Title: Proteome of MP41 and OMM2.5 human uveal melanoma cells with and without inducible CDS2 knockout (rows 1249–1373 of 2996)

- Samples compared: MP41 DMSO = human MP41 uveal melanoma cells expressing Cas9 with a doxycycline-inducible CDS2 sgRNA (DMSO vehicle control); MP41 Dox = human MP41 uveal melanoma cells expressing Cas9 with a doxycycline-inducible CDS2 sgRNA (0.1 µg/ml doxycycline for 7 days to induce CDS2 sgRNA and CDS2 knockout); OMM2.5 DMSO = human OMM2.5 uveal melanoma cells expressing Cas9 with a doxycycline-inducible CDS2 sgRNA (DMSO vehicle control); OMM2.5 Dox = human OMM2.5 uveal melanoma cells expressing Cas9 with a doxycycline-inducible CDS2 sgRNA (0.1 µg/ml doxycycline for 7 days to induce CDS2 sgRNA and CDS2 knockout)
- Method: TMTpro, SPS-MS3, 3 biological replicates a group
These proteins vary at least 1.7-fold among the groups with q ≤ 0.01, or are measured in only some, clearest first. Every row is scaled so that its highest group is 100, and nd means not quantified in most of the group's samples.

- ZFX [MP41 DMSO = 96, MP41 Dox = 100, OMM2.5 DMSO = 42, OMM2.5 Dox = 32]
- GLUD1 [MP41 DMSO = 40, MP41 Dox = 43, OMM2.5 DMSO = 67, OMM2.5 Dox = 100]
- ACOT9 [MP41 DMSO = 42, MP41 Dox = 45, OMM2.5 DMSO = 79, OMM2.5 Dox = 100]
- MASTL [MP41 DMSO = 72, MP41 Dox = 64, OMM2.5 DMSO = 100, OMM2.5 Dox = 35]
- FADS1 [MP41 DMSO = 56, MP41 Dox = 38, OMM2.5 DMSO = 100, OMM2.5 Dox = 57]
- SPC25 [MP41 DMSO = 69, MP41 Dox = 67, OMM2.5 DMSO = 100, OMM2.5 Dox = 34]
- MITF [MP41 DMSO = 100, MP41 Dox = 92, OMM2.5 DMSO = 43, OMM2.5 Dox = 41]
- RNF213 [MP41 DMSO = 36, MP41 Dox = 40, OMM2.5 DMSO = 100, OMM2.5 Dox = 71]
- RAF1 [MP41 DMSO = 100, MP41 Dox = 91, OMM2.5 DMSO = 60, OMM2.5 Dox = 42]
- UQCRQ [MP41 DMSO = 47, MP41 Dox = 41, OMM2.5 DMSO = 83, OMM2.5 Dox = 100]
- LTN1 [MP41 DMSO = 100, MP41 Dox = 98, OMM2.5 DMSO = 43, OMM2.5 Dox = 41]
- STK10 [MP41 DMSO = 38, MP41 Dox = 41, OMM2.5 DMSO = 100, OMM2.5 Dox = 82]
- HSDL2 [MP41 DMSO = 43, MP41 Dox = 40, OMM2.5 DMSO = 82, OMM2.5 Dox = 100]
- PRXL2B [MP41 DMSO = 100, MP41 Dox = 95, OMM2.5 DMSO = 38, OMM2.5 Dox = 33]
- GLO1 [MP41 DMSO = 100, MP41 Dox = 72, OMM2.5 DMSO = 42, OMM2.5 Dox = 31]
- NARS2 [MP41 DMSO = 41, MP41 Dox = 45, OMM2.5 DMSO = 77, OMM2.5 Dox = 100]
- BIRC2 [MP41 DMSO = 39, MP41 Dox = 38, OMM2.5 DMSO = 93, OMM2.5 Dox = 100]
- KAZN [MP41 DMSO = 100, MP41 Dox = 96, OMM2.5 DMSO = 44, OMM2.5 Dox = 42]
- PTPN14 [MP41 DMSO = 38, MP41 Dox = 39, OMM2.5 DMSO = 100, OMM2.5 Dox = 77]
- MET [MP41 DMSO = 89, MP41 Dox = 100, OMM2.5 DMSO = 51, OMM2.5 Dox = 41]
- GAS2L3 [MP41 DMSO = 100, MP41 Dox = 88, OMM2.5 DMSO = 55, OMM2.5 Dox = 41]
- CENPH [MP41 DMSO = 100, MP41 Dox = 92, OMM2.5 DMSO = 78, OMM2.5 Dox = 34]
- DYNC2I2 [MP41 DMSO = 36, MP41 Dox = 41, OMM2.5 DMSO = 100, OMM2.5 Dox = 65]
- PGM3 [MP41 DMSO = 83, MP41 Dox = 100, OMM2.5 DMSO = 40, OMM2.5 Dox = 55]
- LRBA [MP41 DMSO = 44, MP41 Dox = 43, OMM2.5 DMSO = 92, OMM2.5 Dox = 100]
- TRADD [MP41 DMSO = 40, MP41 Dox = 48, OMM2.5 DMSO = 84, OMM2.5 Dox = 100]
- KIF21A [MP41 DMSO = 100, MP41 Dox = 88, OMM2.5 DMSO = 38, OMM2.5 Dox = 35]
- UTP25 [MP41 DMSO = 39, MP41 Dox = 42, OMM2.5 DMSO = 85, OMM2.5 Dox = 100]
- GYG2 [MP41 DMSO = 35, MP41 Dox = 40, OMM2.5 DMSO = 100, OMM2.5 Dox = 62]
- C2CD2L [MP41 DMSO = 39, MP41 Dox = 47, OMM2.5 DMSO = 94, OMM2.5 Dox = 100]
- GRHPR [MP41 DMSO = 42, MP41 Dox = 43, OMM2.5 DMSO = 81, OMM2.5 Dox = 100]
- POLG2 [MP41 DMSO = 38, MP41 Dox = 46, OMM2.5 DMSO = 82, OMM2.5 Dox = 100]
- PLCB3 [MP41 DMSO = 100, MP41 Dox = 97, OMM2.5 DMSO = 51, OMM2.5 Dox = 41]
- VPS13D [MP41 DMSO = 97, MP41 Dox = 100, OMM2.5 DMSO = 42, OMM2.5 Dox = 56]
- RAD50 [MP41 DMSO = 41, MP41 Dox = 45, OMM2.5 DMSO = 97, OMM2.5 Dox = 100]
- LINS1 [MP41 DMSO = 85, MP41 Dox = 100, OMM2.5 DMSO = 43, OMM2.5 Dox = 36]
- HMOX1 [MP41 DMSO = 42, MP41 Dox = 31, OMM2.5 DMSO = 54, OMM2.5 Dox = 100]
- SH3BP1 [MP41 DMSO = 41, MP41 Dox = 41, OMM2.5 DMSO = 100, OMM2.5 Dox = 99]
- CORO1C [MP41 DMSO = 100, MP41 Dox = 91, OMM2.5 DMSO = 43, OMM2.5 Dox = 44]
- NBEA [MP41 DMSO = 37, MP41 Dox = 48, OMM2.5 DMSO = 85, OMM2.5 Dox = 100]
- AMDHD2 [MP41 DMSO = 100, MP41 Dox = 98, OMM2.5 DMSO = 44, OMM2.5 Dox = 51]
- CTTNBP2 [MP41 DMSO = 100, MP41 Dox = 89, OMM2.5 DMSO = 36, OMM2.5 Dox = 46]
- BRD7 [MP41 DMSO = 100, MP41 Dox = 98, OMM2.5 DMSO = 51, OMM2.5 Dox = 42]
- PALLD [MP41 DMSO = 100, MP41 Dox = 89, OMM2.5 DMSO = 63, OMM2.5 Dox = 39]
- CGREF1 [MP41 DMSO = 34, MP41 Dox = 37, OMM2.5 DMSO = 85, OMM2.5 Dox = 100]
- SGO2 [MP41 DMSO = 100, MP41 Dox = 81, OMM2.5 DMSO = 76, OMM2.5 Dox = 31]
- ACYP1 [MP41 DMSO = 97, MP41 Dox = 100, OMM2.5 DMSO = 36, OMM2.5 Dox = 32]
- ZDHHC2 [MP41 DMSO = 94, MP41 Dox = 100, OMM2.5 DMSO = 40, OMM2.5 Dox = 39]
- GLT8D1 [MP41 DMSO = 35, MP41 Dox = 50, OMM2.5 DMSO = 89, OMM2.5 Dox = 100]
- DAAM1 [MP41 DMSO = 97, MP41 Dox = 100, OMM2.5 DMSO = 39, OMM2.5 Dox = 36]
- SMARCA2 [MP41 DMSO = 93, MP41 Dox = 100, OMM2.5 DMSO = 45, OMM2.5 Dox = 43]
- NCAM1 [MP41 DMSO = 36, MP41 Dox = 37, OMM2.5 DMSO = 100, OMM2.5 Dox = 88]
- CLCC1 [MP41 DMSO = 100, MP41 Dox = 97, OMM2.5 DMSO = 44, OMM2.5 Dox = 58]
- KDM5A [MP41 DMSO = 99, MP41 Dox = 100, OMM2.5 DMSO = 49, OMM2.5 Dox = 42]
- ARMT1 [MP41 DMSO = 96, MP41 Dox = 100, OMM2.5 DMSO = 38, OMM2.5 Dox = 40]
- XPC [MP41 DMSO = 88, MP41 Dox = 100, OMM2.5 DMSO = 44, OMM2.5 Dox = 45]
- CD44 [MP41 DMSO = 87, MP41 Dox = 100, OMM2.5 DMSO = 27, OMM2.5 Dox = 52]
- RMDN1 [MP41 DMSO = 42, MP41 Dox = 44, OMM2.5 DMSO = 71, OMM2.5 Dox = 100]
- MVP [MP41 DMSO = 39, MP41 Dox = 55, OMM2.5 DMSO = 75, OMM2.5 Dox = 100]
- DHPS [MP41 DMSO = 32, MP41 Dox = 29, OMM2.5 DMSO = 96, OMM2.5 Dox = 100]
- CHAF1B [MP41 DMSO = 100, MP41 Dox = 78, OMM2.5 DMSO = 84, OMM2.5 Dox = 32]
- TRPM4 [MP41 DMSO = 38, MP41 Dox = 50, OMM2.5 DMSO = 97, OMM2.5 Dox = 100]
- ZNF608 [MP41 DMSO = 100, MP41 Dox = 85, OMM2.5 DMSO = 56, OMM2.5 Dox = 40]
- ELAVL2 [MP41 DMSO = 35, MP41 Dox = 28, OMM2.5 DMSO = 100, OMM2.5 Dox = 73]
- FUNDC2 [MP41 DMSO = 100, MP41 Dox = 62, OMM2.5 DMSO = 48, OMM2.5 Dox = 35]
- TPP1 [MP41 DMSO = 36, MP41 Dox = 52, OMM2.5 DMSO = 52, OMM2.5 Dox = 100]
- DHRS1 [MP41 DMSO = 86, MP41 Dox = 100, OMM2.5 DMSO = 36, OMM2.5 Dox = 55]
- BBS4 [MP41 DMSO = 87, MP41 Dox = 100, OMM2.5 DMSO = 43, OMM2.5 Dox = 53]
- QSOX1 [MP41 DMSO = 35, MP41 Dox = 31, OMM2.5 DMSO = 82, OMM2.5 Dox = 100]
- GGH [MP41 DMSO = 100, MP41 Dox = 83, OMM2.5 DMSO = 34, OMM2.5 Dox = 37]
- FDFT1 [MP41 DMSO = 100, MP41 Dox = 67, OMM2.5 DMSO = 35, OMM2.5 Dox = 34]
- SLC29A1 [MP41 DMSO = 100, MP41 Dox = 83, OMM2.5 DMSO = 35, OMM2.5 Dox = 28]
- TES [MP41 DMSO = 80, MP41 Dox = 100, OMM2.5 DMSO = 39, OMM2.5 Dox = 57]
- YEATS2 [MP41 DMSO = 100, MP41 Dox = 98, OMM2.5 DMSO = 41, OMM2.5 Dox = 44]
- SEC14L1 [MP41 DMSO = 36, MP41 Dox = 42, OMM2.5 DMSO = 100, OMM2.5 Dox = 62]
- NHERF1 [MP41 DMSO = 35, MP41 Dox = 37, OMM2.5 DMSO = 100, OMM2.5 Dox = 94]
- NCOA2 [MP41 DMSO = 44, MP41 Dox = 42, OMM2.5 DMSO = 100, OMM2.5 Dox = 80]
- ZRANB1 [MP41 DMSO = 33, MP41 Dox = 40, OMM2.5 DMSO = 100, OMM2.5 Dox = 64]
- ATP11B [MP41 DMSO = 78, MP41 Dox = 100, OMM2.5 DMSO = 39, OMM2.5 Dox = 58]
- ATP11C [MP41 DMSO = 46, MP41 Dox = 38, OMM2.5 DMSO = 95, OMM2.5 Dox = 100]
- THG1L [MP41 DMSO = 41, MP41 Dox = 53, OMM2.5 DMSO = 97, OMM2.5 Dox = 100]
- MID1IP1 [MP41 DMSO = 40, MP41 Dox = 82, OMM2.5 DMSO = 37, OMM2.5 Dox = 100]
- EFR3B [MP41 DMSO = 89, MP41 Dox = 100, OMM2.5 DMSO = 46, OMM2.5 Dox = 43]
- ERG28 [MP41 DMSO = 76, MP41 Dox = 100, OMM2.5 DMSO = 36, OMM2.5 Dox = 55]
- RCOR3 [MP41 DMSO = 44, MP41 Dox = 50, OMM2.5 DMSO = 100, OMM2.5 Dox = 90]
- RAPGEF1 [MP41 DMSO = 100, MP41 Dox = 97, OMM2.5 DMSO = 42, OMM2.5 Dox = 34]
- PRDX6 [MP41 DMSO = 49, MP41 Dox = 44, OMM2.5 DMSO = 100, OMM2.5 Dox = 98]
- XRCC2 [MP41 DMSO = 90, MP41 Dox = 100, OMM2.5 DMSO = 50, OMM2.5 Dox = 37]
- NPC2 [MP41 DMSO = 75, MP41 Dox = 100, OMM2.5 DMSO = 44, OMM2.5 Dox = 64]
- ATG2A [MP41 DMSO = 85, MP41 Dox = 100, OMM2.5 DMSO = 39, OMM2.5 Dox = 37]
- CTNNA1 [MP41 DMSO = 97, MP41 Dox = 100, OMM2.5 DMSO = 41, OMM2.5 Dox = 50]
- HSD17B4 [MP41 DMSO = 98, MP41 Dox = 100, OMM2.5 DMSO = 47, OMM2.5 Dox = 45]
- PM20D2 [MP41 DMSO = 42, MP41 Dox = 39, OMM2.5 DMSO = 100, OMM2.5 Dox = 82]
- CAPN5 [MP41 DMSO = 41, MP41 Dox = 34, OMM2.5 DMSO = 100, OMM2.5 Dox = 93]
- DNAJC2 [MP41 DMSO = 45, MP41 Dox = 44, OMM2.5 DMSO = 100, OMM2.5 Dox = 82]
- DCUN1D4 [MP41 DMSO = 100, MP41 Dox = 93, OMM2.5 DMSO = 53, OMM2.5 Dox = 41]
- GTPBP6 [MP41 DMSO = 39, MP41 Dox = 47, OMM2.5 DMSO = 74, OMM2.5 Dox = 100]
- COPG2 [MP41 DMSO = 42, MP41 Dox = 47, OMM2.5 DMSO = 91, OMM2.5 Dox = 100]
- LRSAM1 [MP41 DMSO = 42, MP41 Dox = 48, OMM2.5 DMSO = 80, OMM2.5 Dox = 100]
- BLVRA [MP41 DMSO = 100, MP41 Dox = 99, OMM2.5 DMSO = 46, OMM2.5 Dox = 47]
- PSMG3 [MP41 DMSO = 46, MP41 Dox = 39, OMM2.5 DMSO = 100, OMM2.5 Dox = 78]
- TYSND1 [MP41 DMSO = 43, MP41 Dox = 38, OMM2.5 DMSO = 100, OMM2.5 Dox = 91]
- MAP2 [MP41 DMSO = 22, MP41 Dox = 23, OMM2.5 DMSO = 95, OMM2.5 Dox = 100]
- TDRP [MP41 DMSO = 41, MP41 Dox = 43, OMM2.5 DMSO = 93, OMM2.5 Dox = 100]
- IGSF11 [MP41 DMSO = 96, MP41 Dox = 100, OMM2.5 DMSO = 69, OMM2.5 Dox = 40]
- EDEM1 [MP41 DMSO = 90, MP41 Dox = 100, OMM2.5 DMSO = 41, OMM2.5 Dox = 38]
- UBE4A [MP41 DMSO = 45, MP41 Dox = 47, OMM2.5 DMSO = 97, OMM2.5 Dox = 100]
- TIMM44 [MP41 DMSO = 99, MP41 Dox = 100, OMM2.5 DMSO = 44, OMM2.5 Dox = 55]
- CCDC106 [MP41 DMSO = 89, MP41 Dox = 100, OMM2.5 DMSO = 41, OMM2.5 Dox = 39]
- CAMK2G [MP41 DMSO = 38, MP41 Dox = 40, OMM2.5 DMSO = 100, OMM2.5 Dox = 87]
- C19orf25 [MP41 DMSO = 41, MP41 Dox = 42, OMM2.5 DMSO = 80, OMM2.5 Dox = 100]
- MFSD11 [MP41 DMSO = 43, MP41 Dox = 33, OMM2.5 DMSO = 81, OMM2.5 Dox = 100]
- FLVCR1 [MP41 DMSO = 42, MP41 Dox = 42, OMM2.5 DMSO = 100, OMM2.5 Dox = 87]
- TBCC [MP41 DMSO = 91, MP41 Dox = 100, OMM2.5 DMSO = 42, OMM2.5 Dox = 48]
- ERO1B [MP41 DMSO = 36, MP41 Dox = 46, OMM2.5 DMSO = 84, OMM2.5 Dox = 100]
- PIK3C2B [MP41 DMSO = 40, MP41 Dox = 50, OMM2.5 DMSO = 98, OMM2.5 Dox = 100]
- CBX5 [MP41 DMSO = 100, MP41 Dox = 96, OMM2.5 DMSO = 45, OMM2.5 Dox = 36]
- CCDC9B [MP41 DMSO = 40, MP41 Dox = 47, OMM2.5 DMSO = 100, OMM2.5 Dox = 96]
- ACADSB [MP41 DMSO = 100, MP41 Dox = 98, OMM2.5 DMSO = 43, OMM2.5 Dox = 65]
- DAGLB [MP41 DMSO = 38, MP41 Dox = 39, OMM2.5 DMSO = 89, OMM2.5 Dox = 100]
- PSRC1 [MP41 DMSO = 100, MP41 Dox = 77, OMM2.5 DMSO = 67, OMM2.5 Dox = 34]
- SPICE1 [MP41 DMSO = 95, MP41 Dox = 100, OMM2.5 DMSO = 53, OMM2.5 Dox = 44]
- NT5C3A [MP41 DMSO = 85, MP41 Dox = 49, OMM2.5 DMSO = 100, OMM2.5 Dox = 43]
- SHC4 [MP41 DMSO = 40, MP41 Dox = 42, OMM2.5 DMSO = 100, OMM2.5 Dox = 70]
- SLC25A44 [MP41 DMSO = 41, MP41 Dox = 42, OMM2.5 DMSO = 88, OMM2.5 Dox = 100]